== Metabolite profile of human MDA-MB-231 breast cancer cells with p38γ knockdown, scrambled shRNA or no vector ==

p38γ (MAPK12) is a stress-activated MAP kinase implicated in cell migration and in breast cancer progression. MDA-MB-231 is a highly motile triple-negative breast cancer line. Here, cells with shRNA knockdown of p38γ, which move less but still proliferate, were compared with cells carrying a scrambled control shRNA and with untransduced parental cells, using reversed-phase LC-QTOF mass spectrometry in positive mode.

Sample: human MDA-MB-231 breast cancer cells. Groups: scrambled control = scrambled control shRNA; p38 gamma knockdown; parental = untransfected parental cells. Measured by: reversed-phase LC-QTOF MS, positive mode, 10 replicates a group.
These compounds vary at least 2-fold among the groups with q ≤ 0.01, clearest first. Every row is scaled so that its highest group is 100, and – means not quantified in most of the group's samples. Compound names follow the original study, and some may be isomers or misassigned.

Adenine: scrambled control = 1, p38 gamma knockdown = 1, parental = 100; Glycerophosphocholine: scrambled control = 57, p38 gamma knockdown = 100, parental = 11; dGMP: scrambled control = 4, p38 gamma knockdown = 10, parental = 100; Ophthalmic acid: scrambled control = 15, p38 gamma knockdown = 10, parental = 100; Adenosine: scrambled control = 47, p38 gamma knockdown = 100, parental = 19; Uridine: scrambled control = 73, p38 gamma knockdown = 100, parental = 22; Glutathione: scrambled control = 56, p38 gamma knockdown = 100, parental = 32; Inosine: scrambled control = 100, p38 gamma knockdown = 67, parental = 29.
GMP: scrambled control = 14, p38 gamma knockdown = 24, parental = 100; Hexose: scrambled control = 100, p38 gamma knockdown = 58, parental = 36; 6-Phosphogluconic acid: scrambled control = 18, p38 gamma knockdown = 25, parental = 100; Phosphocreatine: scrambled control = 39, p38 gamma knockdown = 100, parental = 26; NAD+: scrambled control = 43, p38 gamma knockdown = 100, parental = 80; Fructose 1,6-bisphosphate: scrambled control = 36, p38 gamma knockdown = 100, parental = 18; Cystine: scrambled control = 100, p38 gamma knockdown = 51, parental = 31; 5'-Deoxyadenosine: scrambled control = 12, p38 gamma knockdown = 100, parental = 11.
N-Acetylputrescine: scrambled control = 100, p38 gamma knockdown = 59, parental = 39; Sphinganine: scrambled control = 32, p38 gamma knockdown = 100, parental = 72; NAADP: scrambled control = 42, p38 gamma knockdown = 100, parental = 76; Serotonin: scrambled control = 77, p38 gamma knockdown = 100, parental = 26; Pyridoxal: scrambled control = 43, p38 gamma knockdown = 85, parental = 100; Deoxyguanosine: scrambled control = 28, p38 gamma knockdown = 100, parental = 20; Deoxyadenosine: scrambled control = 31, p38 gamma knockdown = 49, parental = 100; ADP: scrambled control = 35, p38 gamma knockdown = 48, parental = 100.
Docosahexaenoic acid: scrambled control = 43, p38 gamma knockdown = 29, parental = 100; dGTP: scrambled control = 45, p38 gamma knockdown = 100, parental = 76; Erythritol: scrambled control = 100, p38 gamma knockdown = 42, parental = 45; 2',3'-Cyclic CMP or Cytidine 2',3'-cyclic monophosphate: scrambled control = 100, p38 gamma knockdown = 67, parental = 44; Arg-Val-Trp: scrambled control = 48, p38 gamma knockdown = 54, parental = 100.

Most of the variable metabolites are nucleotides, nucleosides and redox-related compounds. Several of them, including adenine, dGMP, GMP, ophthalmic acid and 6-phosphogluconic acid, peak in the parental cells and sit well lower in both shRNA-carrying lines, which points to an effect of transduction and selection rather than of p38γ. The knockdown's own effect is therefore best read against the scrambled control, where 5'-deoxyadenosine, fructose 1,6-bisphosphate, deoxyguanosine and adenosine stand out as higher.